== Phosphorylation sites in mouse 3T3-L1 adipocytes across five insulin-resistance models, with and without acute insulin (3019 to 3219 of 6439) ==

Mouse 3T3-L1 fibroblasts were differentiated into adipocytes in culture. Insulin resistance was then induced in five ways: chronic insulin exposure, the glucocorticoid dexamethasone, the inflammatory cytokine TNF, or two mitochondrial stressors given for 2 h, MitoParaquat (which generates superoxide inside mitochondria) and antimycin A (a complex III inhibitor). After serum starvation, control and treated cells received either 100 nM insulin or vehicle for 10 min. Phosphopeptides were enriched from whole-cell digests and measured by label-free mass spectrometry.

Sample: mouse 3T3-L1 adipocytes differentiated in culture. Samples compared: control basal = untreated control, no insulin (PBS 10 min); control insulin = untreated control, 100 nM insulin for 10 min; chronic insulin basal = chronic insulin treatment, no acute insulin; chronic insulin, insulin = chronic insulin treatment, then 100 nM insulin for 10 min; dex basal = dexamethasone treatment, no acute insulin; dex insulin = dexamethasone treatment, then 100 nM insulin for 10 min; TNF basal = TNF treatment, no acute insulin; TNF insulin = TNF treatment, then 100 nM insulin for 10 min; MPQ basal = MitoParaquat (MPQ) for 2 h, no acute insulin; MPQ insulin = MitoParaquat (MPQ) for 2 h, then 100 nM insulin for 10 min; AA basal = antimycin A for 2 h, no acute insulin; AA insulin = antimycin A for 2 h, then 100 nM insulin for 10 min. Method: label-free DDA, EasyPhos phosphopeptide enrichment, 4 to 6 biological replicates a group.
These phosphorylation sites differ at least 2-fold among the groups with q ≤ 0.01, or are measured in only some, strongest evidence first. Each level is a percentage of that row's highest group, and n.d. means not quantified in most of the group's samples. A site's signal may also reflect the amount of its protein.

gene	site	protein id	description	control basal	control insulin	chronic insulin basal	chronic insulin, insulin	dex basal	dex insulin	TNF basal	TNF insulin	MPQ basal	MPQ insulin	AA basal	AA insulin
Ppp1r13l	S183	Q5I1X5	RelA-associated inhibitor	n.d.	94	19	74	17	100	16	74	n.d.	75	n.d.	43
Fhod1	T499	Q6P9Q4	FH1/FH2 domain-containing protein 1	12	100	n.d.	n.d.	n.d.	82	n.d.	29	n.d.	54	n.d.	27
Pdzd2	S1867	E9Q1M1	PDZ domain-containing protein 2	84	59	36	36	54	44	100	67	77	67	77	66
Apbb2	S216	Q9DBR4	Amyloid beta precursor protein binding family B member 2	48	33	63	46	97	100	27	43	31	15	33	33
Myo9b	S1218	Q9QY06	Unconventional myosin-IXb	62	96	38	39	20	57	68	100	54	77	43	71
Fam117b	S444	Q3U3E2	Protein FAM117B	35	29	78	100	61	58	51	59	36	37	34	38
Sufu	S342	Q9Z0P7	Suppressor of fused homolog	67	47	39	n.d.	100	71	98	54	71	43	55	19
Zeb1	S1009	Q64318	Zinc finger E-box-binding homeobox 1	38	56	n.d.	7	76	86	100	70	47	48	74	58
Gorasp2	S411	Q99JX3	Golgi reassembly-stacking protein 2	50	44	100	92	73	71	94	78	49	49	79	80
Ogfr	S403	Q99PG2	Opioid growth factor receptor	53	86	46	59	39	67	78	100	45	77	44	55
Gja1	S368	P23242	Gap junction alpha-1 protein	32	33	100	88	35	35	41	50	33	n.d.	30	28
Sipa1l1	S288	Q8C0T5	Signal-induced proliferation-associated 1-like protein 1	n.d.	100	n.d.	25	n.d.	57	n.d.	48	n.d.	94	n.d.	67
Itpkb	S42	B2RXC2	Kinase	n.d.	100	n.d.	50	30	66	n.d.	81	n.d.	93	n.d.	61
Glud1	S450	P26443	Glutamate dehydrogenase 1, mitochondrial	19	17	16	13	100	98	16	13	21	21	19	15
Ahnak	S4686	E9Q616	AHNAK nucleoprotein	n.d.	65	75	70	100	64	90	71	30	9	72	99
Vps35	S203	Q9EQH3	Vacuolar protein sorting-associated protein 35	13	11	n.d.	n.d.	100	69	n.d.	n.d.	10	10	28	11
Map1a	S1762	Q9QYR6	Microtubule-associated protein 1A	85	86	85	100	41	28	96	82	79	88	62	63
Arhgap29	S554	Q8CGF1	Rho GTPase-activating protein 29	100	92	62	68	62	21	30	56	77	65	30	43
Golim4	S272	Q8BXA1	Golgi integral membrane protein 4	63	64	78	96	27	n.d.	96	100	62	70	75	60
Map2	T1650 and/or S1654	P20357	Microtubule-associated protein 2	65	59	58	57	53	47	53	39	98	100	89	77
Kif5b	T414	Q61768	Kinesin-1 heavy chain	n.d.	33	100	100	10	11	28	19	62	n.d.	42	55
Mcc	S355	E9PWI3	Mutated in colorectal cancers	34	37	45	66	13	18	n.d.	100	37	35	46	n.d.
Vim	S420	P20152	Vimentin	38	42	41	44	100	89	96	79	52	48	63	44
Srrm1	S591 and/or T593	Q52KI8	Serine/arginine repetitive matrix protein 1	73	56	55	39	100	76	36	25	75	66	76	100
Pip4p2	T89	Q9CZX7	Type 2 phosphatidylinositol 4,5-bisphosphate 4-phosphatase	100	81	49	30	33	31	65	45	75	64	81	78
Sec16a	S1245	E9QAT4	Protein transport protein Sec16A	45	36	42	25	100	67	42	31	47	53	55	55
Phldb2	S203	Q8K1N2	Pleckstrin homology-like domain family B member 2	60	58	36	66	19	16	100	92	61	61	50	53
Pdha2	S301	P35487	Pyruvate dehydrogenase E1 component subunit alpha, testis-specific form, mitochondrial	n.d.	n.d.	n.d.	11	83	100	n.d.	n.d.	8	n.d.	n.d.	n.d.
H2-K1	S354	P01901	H-2 class I histocompatibility antigen, K-B alpha chain	37	35	31	25	24	21	100	87	47	33	54	42
Deptor	S265	Q570Y9	DEP domain-containing mTOR-interacting protein	60	100	20	12	20	51	44	38	58	65	42	52
Htt	S620	P42859	Huntingtin	10	n.d.	n.d.	n.d.	n.d.	28	n.d.	n.d.	7	66	n.d.	100
Mast4	S1465	Q811L6	Microtubule-associated serine/threonine-protein kinase 4	56	50	84	82	100	82	47	39	57	45	34	35
Amotl1	T812	Q9D4H4	Angiomotin-like protein 1	19	20	n.d.	7	100	48	14	n.d.	28	14	25	24
Hmox1	S174	P14901	Heme oxygenase 1	63	57	90	100	46	45	41	38	64	50	53	48
Snx2	T101	Q9CWK8	Sorting nexin-2	100	40	91	78	85	34	89	38	100	37	88	53
Gys1	Y675	Q9Z1E4	Glycogen [starch] synthase, muscle	44	100	22	20	52	46	10	22	28	56	42	57
Foxo1	S326	Q9R1E0	Forkhead box protein O1	29	n.d.	22	21	100	19	21	n.d.	n.d.	n.d.	19	n.d.
Abl2	S822	Q4JIM5	Tyrosine-protein kinase ABL2	n.d.	60	25	n.d.	75	95	56	93	n.d.	51	67	100
Dot1l	T1009 and/or S1011	Q6XZL8	Histone-lysine N-methyltransferase, H3 lysine-79 specific	66	55	55	93	6	56	67	100	75	72	63	57
Hirip3	T391	Q8BLH7	HIRA-interacting protein 3	n.d.	n.d.	n.d.	n.d.	44	n.d.	98	100	20	n.d.	12	n.d.
Adrb3	S250	P25962	Beta-3 adrenergic receptor	93	100	44	39	n.d.	n.d.	23	22	82	71	74	79
Tsc22d2	S587	E9Q7M2	TSC22 domain family protein 2	56	38	63	62	100	68	57	42	69	48	53	44
Tns1	S1423	E9Q0S6	Tensin-1	87	83	73	75	87	100	53	45	78	75	73	70
Rfc1	S155	P35601	Replication factor C subunit 1	63	100	52	54	47	75	85	95	53	90	49	67
Macf1	S57	Q9QXZ0	Microtubule-actin cross-linking factor 1, isoforms 1/2/3/4	99	72	70	56	36	32	59	46	100	87	97	77
Map1a	S1768	Q9QYR6	Microtubule-associated protein 1A	84	86	84	100	38	28	97	77	79	85	60	63
Tab3	S387	Q571K4	TGF-beta-activated kinase 1 and MAP3K7-binding protein 3	40	43	45	41	90	100	33	27	41	54	54	55
Acsl1	S621	P41216	Long-chain-fatty-acid--CoA ligase 1	100	85	56	59	36	37	51	52	80	76	80	81
Ralgapa2	S486	A3KGS3	Ral GTPase-activating protein subunit alpha-2	23	86	n.d.	n.d.	26	62	23	58	16	100	34	72
Pxn	S89	Q8VI36	Paxillin	n.d.	93	n.d.	13	n.d.	55	n.d.	59	n.d.	100	n.d.	67
Ksr1	T256	Q61097	Kinase suppressor of Ras 1	100	41	51	50	32	52	33	24	85	28	58	27
Sipa1l1	S1507	Q8C0T5	Signal-induced proliferation-associated 1-like protein 1	72	66	98	100	48	43	81	70	78	70	74	70
Frs2	S327	Q8C180	Fibroblast growth factor receptor substrate 2	n.d.	40	n.d.	n.d.	n.d.	100	n.d.	30	n.d.	19	n.d.	16
Peak1	S1206	Q69Z38	Inactive tyrosine-protein kinase PEAK1	48	52	53	52	40	39	95	100	40	47	45	38
Ogdh	S159	Q60597	2-oxoglutarate dehydrogenase complex component E1	88	68	29	31	92	100	40	44	73	58	67	58
Hnrnpa3	S112 and/or S116	Q8BG05	Heterogeneous nuclear ribonucleoprotein A3	25	35	41	44	47	46	100	71	42	40	45	41
Pi4ka	S265	E9Q3L2	Phosphatidylinositol 4-kinase alpha	20	64	n.d.	46	100	n.d.	12	8	24	14	64	32
Dnajc5	S12	P60904	DnaJ homolog subfamily C member 5	100	97	76	94	30	25	64	93	66	60	70	68
Hbp1	S380	Q8R316	HMG box-containing protein 1	n.d.	21	n.d.	7	n.d.	38	100	17	n.d.	26	n.d.	15
Sh3glb2	S10	Q8R3V5	Endophilin-B2	n.d.	n.d.	n.d.	n.d.	37	n.d.	18	19	n.d.	n.d.	100	76
Dido1	S1840	Q8C9B9	Death-inducer obliterator 1	50	80	48	50	66	100	47	58	53	73	42	59
Basp1	S92	Q91XV3	Brain acid soluble protein 1	64	57	71	79	50	36	100	85	91	77	100	78
Ccdc80	T515	Q8R2G6	Coiled-coil domain-containing protein 80	79	79	89	100	27	12	72	74	89	65	51	63
Acad11	Y323	Q80XL6	Acyl-CoA dehydrogenase family member 11	100	67	36	n.d.	n.d.	n.d.	n.d.	13	78	66	58	70
Tom1	S314	O88746	Target of Myb1 membrane trafficking protein	n.d.	n.d.	n.d.	n.d.	50	49	18	n.d.	13	n.d.	100	89
Zeb2	S731	Q9R0G7	Zinc finger E-box-binding homeobox 2	81	86	70	71	46	54	86	86	91	100	83	84
Sh3pxd2a	S592	O89032	SH3 and PX domain-containing protein 2A	77	79	52	44	100	100	78	68	74	72	72	72
Eif4g1	S1211	Q6NZJ6	Eukaryotic translation initiation factor 4 gamma 1	100	47	52	32	57	39	61	37	85	42	64	42
Tjp2	S145	Q9Z0U1	Tight junction protein 2	9	48	30	100	n.d.	50	13	47	n.d.	36	10	43
Lmna	S429	P48678	Prelamin-A/C	58	70	69	56	64	100	31	58	25	68	27	53
Pitpnm2	S688	Q6ZPQ6	Membrane-associated phosphatidylinositol transfer protein 2	100	77	43	41	36	25	37	36	96	65	85	89
Synpo	S488	Q8CC35	Synaptopodin	54	35	46	37	n.d.	n.d.	100	68	67	63	70	58
Mrps26	T44	Q80ZS3	Small ribosomal subunit protein mS26	n.d.	34	46	43	53	50	100	71	n.d.	40	20	27
Klc4	S590	Q9DBS5	Kinesin light chain 4	53	41	38	39	100	85	53	44	57	57	66	56
Foxo3	S285	Q9WVH4	Forkhead box protein O3	29	21	55	57	100	70	58	93	49	n.d.	43	34
Scarf2	T712	P59222	Scavenger receptor class F member 2	64	9	20	n.d.	71	9	100	n.d.	66	23	22	28
Fam13a	S533	Q8BGI4	Protein FAM13A	75	48	48	55	100	99	46	35	67	66	52	44
Mideas	T696	E9Q2I4	Mitotic deacetylase associated SANT domain protein	44	100	37	88	n.d.	69	18	61	79	67	47	46
Irs1	Y489	P35569	Insulin receptor substrate 1	35	n.d.	12	48	19	100	22	n.d.	31	84	23	58
Cald1	T146	E9QA15	Caldesmon 1	100	89	93	n.d.	19	15	n.d.	n.d.	n.d.	n.d.	n.d.	86
Ppp1r18	S224	Q8BQ30	Phostensin	n.d.	77	n.d.	n.d.	n.d.	n.d.	19	100	n.d.	60	n.d.	73
Jak2	S523	Q62120	Tyrosine-protein kinase JAK2	58	50	29	19	43	37	83	100	54	48	45	52
Srrm2	S1287	Q8BTI8	Serine/arginine repetitive matrix protein 2	51	40	14	14	27	39	42	54	72	100	12	17
Slc12a2	T72	P55012	Solute carrier family 12 member 2	8	22	n.d.	18	n.d.	36	n.d.	23	18	33	n.d.	100
Wdr62	S1234	Q3U3T8	WD repeat-containing protein 62	n.d.	70	n.d.	n.d.	58	100	45	71	n.d.	66	26	51
Rgl3	S577	Q3UYI5	Ral guanine nucleotide dissociation stimulator-like 3	n.d.	100	n.d.	17	n.d.	41	n.d.	32	n.d.	49	n.d.	45
Borcs6	T201	Q9D6W8	BLOC-1-related complex subunit 6	48	38	38	30	100	67	54	36	61	62	52	n.d.
Mef2a	T413	Q60929	Myocyte-specific enhancer factor 2A	48	40	43	21	100	57	42	30	46	45	41	25
Tpm1	S87	P58771	Tropomyosin alpha-1 chain	46	41	64	51	45	30	100	97	57	51	69	58
Jcad	T1001	Q5DTX6	Junctional cadherin 5-associated protein	32	19	70	100	12	n.d.	40	16	30	25	36	n.d.
Acin1	S1328	Q9JIX8	Apoptotic chromatin condensation inducer in the nucleus	45	31	30	33	100	81	93	70	52	56	73	71
Gys1	S653	Q9Z1E4	Glycogen [starch] synthase, muscle	92	100	62	79	43	32	28	44	67	76	57	60
Nfatc4	Y317	Q8K120	Nuclear factor of activated T-cells, cytoplasmic 4	59	n.d.	62	100	26	85	n.d.	n.d.	60	n.d.	45	n.d.
Vgll4	S107 and/or S109	Q80V24	Transcription cofactor vestigial-like protein 4	67	77	74	87	42	35	62	62	82	100	78	76
Samd14	T181	Q8K070	Sterile alpha motif domain-containing protein 14	53	49	62	66	22	24	100	60	53	65	62	57
Myh10	S1952	Q61879	Myosin-10	100	86	57	53	91	77	40	46	76	61	38	41
Srrm1	S450	Q52KI8	Serine/arginine repetitive matrix protein 1	75	53	52	36	93	72	36	23	74	64	83	100
Nherf1	S2	P70441	Na(+)/H(+) exchange regulatory cofactor NHE-RF1	n.d.	23	n.d.	25	54	70	100	97	27	28	n.d.	n.d.
Zc3h4	T40	Q6ZPZ3	Zinc finger CCCH domain-containing protein 4	44	29	37	28	100	78	39	33	46	29	41	40
Ppp1r12c	S431	Q3UMT1	Protein phosphatase 1 regulatory subunit 12C	46	41	53	49	80	64	60	52	54	54	100	85
Pi4ka	S233	E9Q3L2	Phosphatidylinositol 4-kinase alpha	60	98	22	28	40	52	25	50	61	86	57	100
Pdzd2	S2433	E9Q1M1	PDZ domain-containing protein 2	98	92	56	35	74	79	73	69	98	84	100	91
Trim56	S450	Q80VI1	E3 ubiquitin-protein ligase TRIM56	100	31	42	30	44	27	49	26	78	32	62	36
Crtc2	S465	Q3U182	CREB-regulated transcription coactivator 2	20	100	16	65	7	49	37	93	25	50	21	58
Dock4	S1709	P59764	Dedicator of cytokinesis protein 4	100	97	62	76	32	39	85	89	80	89	72	80
Haus6	S386	Q6NV99	HAUS augmin-like complex, subunit 6	57	48	40	29	n.d.	26	100	98	41	50	29	24
Flna	S2180	Q8BTM8	Filamin-A	66	80	82	84	30	33	100	97	72	72	60	63
Sh2b2	S584	Q9JID9	SH2B adapter protein 2	100	17	n.d.	25	n.d.	40	91	13	83	n.d.	52	n.d.
Phldb1	S378	Q6PDH0	Pleckstrin homology-like domain family B member 1	88	42	70	41	63	66	100	47	94	47	58	29
Arhgef5	S593	E9Q7D5	Rho guanine nucleotide exchange factor 5	44	47	65	67	97	100	53	57	49	49	52	48
Pcm1	S380	Q9R0L6	Pericentriolar material 1 protein	13	39	19	23	63	100	30	47	26	65	31	29
Plekha5	Y1031	E9Q6H8	Pleckstrin homology domain containing, family A member 5	74	70	79	91	44	44	100	90	80	75	69	62
Trappc12	S15	Q8K2L8	Trafficking protein particle complex subunit 12	51	46	100	92	16	32	63	59	71	47	46	52
Serbp1	S203	Q9CY58	SERPINE1 mRNA-binding protein 1	20	45	n.d.	50	86	100	31	58	n.d.	72	11	38
Rreb1	S1450	Q3UH06	Ras-responsive element-binding protein 1	74	68	46	46	100	87	62	55	77	66	78	73
Twist1	S68	P26687	Twist-related protein 1	54	53	85	100	27	24	67	60	83	74	84	75
MGI:1913671	S156	Q9CWU4	UPF0690 protein C1orf52 homolog	53	46	85	100	41	34	60	55	68	61	63	59
Afap1l2	S484	Q5DTU0	Actin filament-associated protein 1-like 2	52	35	53	26	36	22	100	48	62	33	50	38
Zbtb38	S741	Q3LR78	Zinc finger and BTB domain-containing protein 38	72	56	n.d.	27	100	91	54	47	52	44	49	46
Nav3	S1248	Q80TN7	Neuron navigator 3	65	59	100	95	n.d.	23	n.d.	86	71	n.d.	59	56
Glcci1	S26	Q8K3I9	Glucocorticoid-induced transcript 1 protein	53	37	89	100	30	24	39	27	55	51	62	55
Pdzd8	S515	B9EJ80	PDZ domain-containing protein 8	51	100	44	74	31	54	38	76	49	85	46	56
Peak1	S1203	Q69Z38	Inactive tyrosine-protein kinase PEAK1	48	52	53	52	40	39	96	100	40	47	45	38
Lamtor1	S63	Q9CQ22	Ragulator complex protein LAMTOR1	n.d.	n.d.	n.d.	n.d.	39	23	n.d.	n.d.	n.d.	n.d.	100	95
Trps1	S216	Q925H1	Zinc finger transcription factor Trps1	73	100	71	68	40	44	76	76	68	81	58	68
Znf687	S351	Q9D2D7	Zinc finger protein 687	51	94	22	n.d.	44	83	38	74	n.d.	100	59	67
Snn	S49	P61807	Stannin	46	40	27	26	100	77	67	70	64	67	82	57
Znf608	S963	Q56A10	Zinc finger protein 608	37	39	94	100	10	7	48	42	41	44	46	40
Prkaa1	S360	Q5EG47	5'-AMP-activated protein kinase catalytic subunit alpha-1	n.d.	97	96	n.d.	27	100	n.d.	22	n.d.	96	n.d.	76
Eif4g3	S164	Q80XI3	Eukaryotic translation initiation factor 4 gamma 3	88	31	100	72	73	44	63	43	83	41	60	44
Impdh1	S416	P50096	Inosine-5'-monophosphate dehydrogenase 1	70	62	62	52	12	13	100	60	54	56	57	45
Tmem175	S13	Q9CXY1	Endosomal/lysosomal proton channel TMEM175	100	78	76	55	32	42	62	64	82	76	74	76
Ptpn14	T577	Q62130	Tyrosine-protein phosphatase non-receptor type 14	90	n.d.	33	24	n.d.	35	10	n.d.	69	n.d.	100	n.d.
Stk10	S437	O55098	Serine/threonine-protein kinase 10	47	53	63	45	26	35	96	100	32	47	36	46
Phip	S1783	Q8VDD9	PH-interacting protein	66	60	51	39	87	77	100	85	60	53	61	58
Tsc1	S502	Q9EP53	Hamartin	100	64	65	63	33	43	76	85	83	61	60	59
Slc4a2	S442	P13808	Anion exchange protein 2	47	n.d.	90	95	n.d.	13	65	41	50	34	100	57
Lrrfip1	S88	Q3UZ39	Leucine-rich repeat flightless-interacting protein 1	57	35	85	100	38	32	96	75	53	53	50	38
Trim24	S655	Q64127	Transcription intermediary factor 1-alpha	46	47	68	72	100	82	62	59	38	36	45	41
Mrpl12	S46	Q9DB15	Large ribosomal subunit protein bL12m	50	41	44	52	100	80	50	42	62	53	57	55
Lyst	S2564	P97412	Lysosomal-trafficking regulator	78	100	30	33	n.d.	28	n.d.	19	63	79	41	69
Bckdha	S340	P50136	2-oxoisovalerate dehydrogenase subunit alpha, mitochondrial	15	20	35	37	100	58	10	15	21	28	26	29
Zfp36l1	S54	P23950	mRNA decay activator protein ZFP36L1	42	51	33	36	86	89	100	93	57	60	52	53
Fgfr1	T454	P16092	Fibroblast growth factor receptor 1	n.d.	100	n.d.	32	16	53	n.d.	43	n.d.	93	n.d.	70
Srrm2	S1193	Q8BTI8	Serine/arginine repetitive matrix protein 2	63	74	n.d.	14	44	45	79	100	43	77	53	59
Arhgap24	T392	Q8C4V1	Rho GTPase-activating protein 24	100	19	52	21	14	81	37	10	49	13	40	n.d.
Srrm2	S2042 and/or T2044	Q8BTI8	Serine/arginine repetitive matrix protein 2	55	46	38	31	100	73	60	48	53	49	69	70
Gapdh	S264	P16858	Glyceraldehyde-3-phosphate dehydrogenase	64	67	100	69	20	n.d.	41	41	70	55	63	61
Acacb	T188	E9Q4Z2	Acetyl-CoA carboxylase 2	26	n.d.	36	10	28	100	24	6	19	26	29	39
Tnks1bp1	S247	P58871	182 kDa tankyrase-1-binding protein	57	39	84	100	41	39	94	86	63	61	62	50
Clip2	T178	Q9Z0H8	CAP-Gly domain-containing linker protein 2	58	33	79	70	41	n.d.	100	64	85	54	67	32
Sipa1l2	S1245	Q80TE4	Signal-induced proliferation-associated 1-like protein 2	89	62	100	100	52	37	95	73	82	56	87	60
Ankib1	S907	Q6ZPS6	Ankyrin repeat and IBR domain-containing protein 1	8	56	16	40	n.d.	100	n.d.	71	n.d.	n.d.	19	48
Ttc3	S1060	O88196	E3 ubiquitin-protein ligase TTC3	78	96	71	48	35	46	79	100	83	93	64	82
Cdyl	S211	Q9WTK2	Chromodomain Y-like protein	56	13	66	43	42	n.d.	100	65	62	59	51	31
Top2a	S1388	Q01320	DNA topoisomerase 2-alpha	24	21	8	17	17	16	100	100	13	15	14	17
Trarg1	S63	Q8C838	Trafficking regulator of GLUT4 1	76	51	30	42	17	10	31	10	76	70	100	21
Anapc1	S688	P53995	Anaphase-promoting complex subunit 1	55	100	29	34	29	60	34	63	40	73	29	58
Pi4k2a	S9	Q2TBE6	Phosphatidylinositol 4-kinase type 2-alpha	29	100	28	32	17	65	n.d.	88	54	84	17	44
C1qbp	S197	O35658	Complement component 1 Q subcomponent-binding protein, mitochondrial	n.d.	n.d.	n.d.	n.d.	100	69	n.d.	n.d.	14	n.d.	n.d.	n.d.
Apbb1ip	S542	Q8R5A3	Amyloid beta A4 precursor protein-binding family B member 1-interacting protein	33	64	30	50	12	34	100	91	28	59	36	48
Synpo	S211	Q8CC35	Synaptopodin	38	52	58	71	24	10	n.d.	100	75	77	74	83
Tmf1	T360	B9EKI3	TATA element modulatory factor	8	100	n.d.	n.d.	n.d.	72	41	50	14	77	n.d.	71
Gpsm2	S408	Q8VDU0	G-protein-signaling modulator 2	66	62	100	69	n.d.	20	59	45	60	60	97	55
Lyst	S2160	P97412	Lysosomal-trafficking regulator	100	84	39	20	23	22	35	67	78	38	31	79
Znf532	S293 and/or S297	Q6NXK2	Zinc finger protein 532	83	58	75	59	57	43	100	81	81	50	77	64
Pnn	S100	O35691	Pinin	62	28	52	44	100	46	85	54	85	38	74	60
Plec	S1729	Q9QXS1	Plectin	42	48	29	34	39	39	64	100	34	41	31	40
Filip1l	T992	Q6P6L0	Filamin A-interacting protein 1-like	33	28	26	48	n.d.	14	100	75	37	28	37	33
Sh3tc1	S481 and/or S482	G3X9F6	SH3 domain and tetratricopeptide repeats 1	100	77	63	50	22	23	99	99	92	66	82	82
Ak3	S37	Q9WTP7	GTP:AMP phosphotransferase AK3, mitochondrial	31	32	27	31	100	100	27	18	26	25	35	21
Cwc22	S829	Q8C5N3	Pre-mRNA-splicing factor CWC22 homolog	62	95	38	57	82	100	45	85	54	88	58	82
Tmpo	S158	Q61033	Lamina-associated polypeptide 2, isoforms alpha/zeta	30	31	35	25	100	63	52	33	40	42	50	38
Sfr1	S67	Q8BP27	Swi5-dependent recombination DNA repair protein 1 homolog	54	50	86	100	46	40	79	74	61	66	61	57
Sfr1	S71	Q8BP27	Swi5-dependent recombination DNA repair protein 1 homolog	54	50	86	100	46	40	79	74	61	66	61	57
Glcci1	T333	Q8K3I9	Glucocorticoid-induced transcript 1 protein	62	82	57	100	37	10	38	58	51	69	86	73
Mpp1	S110	P70290	55 kDa erythrocyte membrane protein	25	22	40	40	99	100	24	22	18	19	27	40
Stx7	S137	O70439	Syntaxin-7	12	60	n.d.	63	n.d.	50	14	45	27	99	33	100
Plekho2	T233	Q8K124	Pleckstrin homology domain-containing family O member 2	19	21	31	40	n.d.	29	100	88	25	20	27	n.d.
Irx5	S236	Q9JKQ4	Iroquois-class homeodomain protein IRX-5	66	61	93	100	60	58	57	47	63	69	46	48
Calcoco1	S563	Q8CGU1	Calcium-binding and coiled-coil domain-containing protein 1	48	59	49	54	91	100	44	43	52	63	50	51
Gab2	S600	Q9Z1S8	GRB2-associated-binding protein 2	8	18	11	18	n.d.	100	n.d.	n.d.	7	38	n.d.	30
Mtus1	S1023	Q5HZI1	Microtubule-associated tumor suppressor 1 homolog	87	72	62	57	32	30	74	49	82	85	100	76
Palm	S116	Q9Z0P4	Paralemmin-1	82	73	89	100	38	36	75	69	86	95	88	90
Srrm2	S1970	Q8BTI8	Serine/arginine repetitive matrix protein 2	70	53	55	37	100	72	41	31	63	57	69	75
Irs2	S590	P81122	Insulin receptor substrate 2	47	85	24	47	80	100	34	48	61	94	50	66
Sipa1l2	S1478	Q80TE4	Signal-induced proliferation-associated 1-like protein 2	71	62	100	95	47	39	65	61	70	66	61	56
Srrm1	S731 and/or S733	Q52KI8	Serine/arginine repetitive matrix protein 1	74	51	53	35	99	65	40	23	81	58	80	100
Cars1	S390	Q9ER72	Cysteine--tRNA ligase, cytoplasmic	55	38	100	91	32	33	36	28	42	50	37	41
Cmtr1	S27	Q9DBC3	Cap-specific mRNA (nucleoside-2'-O-)-methyltransferase 1	23	100	15	15	n.d.	40	11	45	34	94	30	68
Ehbp1	S442 and/or S446	Q69ZW3	EH domain-binding protein 1	100	46	28	48	22	31	27	14	56	38	52	37
Phldb1	S325	Q6PDH0	Pleckstrin homology-like domain family B member 1	69	50	49	47	100	80	75	58	63	58	68	60
Tacc2	S419	Q9JJG0	Transforming acidic coiled-coil-containing protein 2	54	45	83	87	100	77	47	39	57	58	72	59
Mtf1	S5	Q07243	Metal regulatory transcription factor 1	34	47	100	88	48	48	37	41	35	30	32	38
Fasn	S1720	P19096	Fatty acid synthase	100	85	42	58	n.d.	n.d.	n.d.	14	74	80	69	66
Stat3	T721	P42227	Signal transducer and activator of transcription 3	12	100	9	n.d.	25	90	11	39	13	39	18	22
Usp10	S368	P52479	Ubiquitin carboxyl-terminal hydrolase 10	12	100	32	51	n.d.	n.d.	21	38	18	40	25	30
Pdha1	S295	P35486	Pyruvate dehydrogenase E1 component subunit alpha, somatic form, mitochondrial	22	34	21	15	100	90	20	16	32	19	19	14
Tnks1bp1	S796	P58871	182 kDa tankyrase-1-binding protein	43	47	55	62	55	56	88	100	40	55	41	44
Kars1	T589	Q99MN1	Lysine--tRNA ligase	n.d.	26	37	41	n.d.	n.d.	n.d.	100	n.d.	n.d.	n.d.	10
Raph1	S1169	F2Z3U3	Ras association (RalGDS/AF-6) and pleckstrin homology domains 1	27	97	42	81	24	100	34	66	37	100	77	69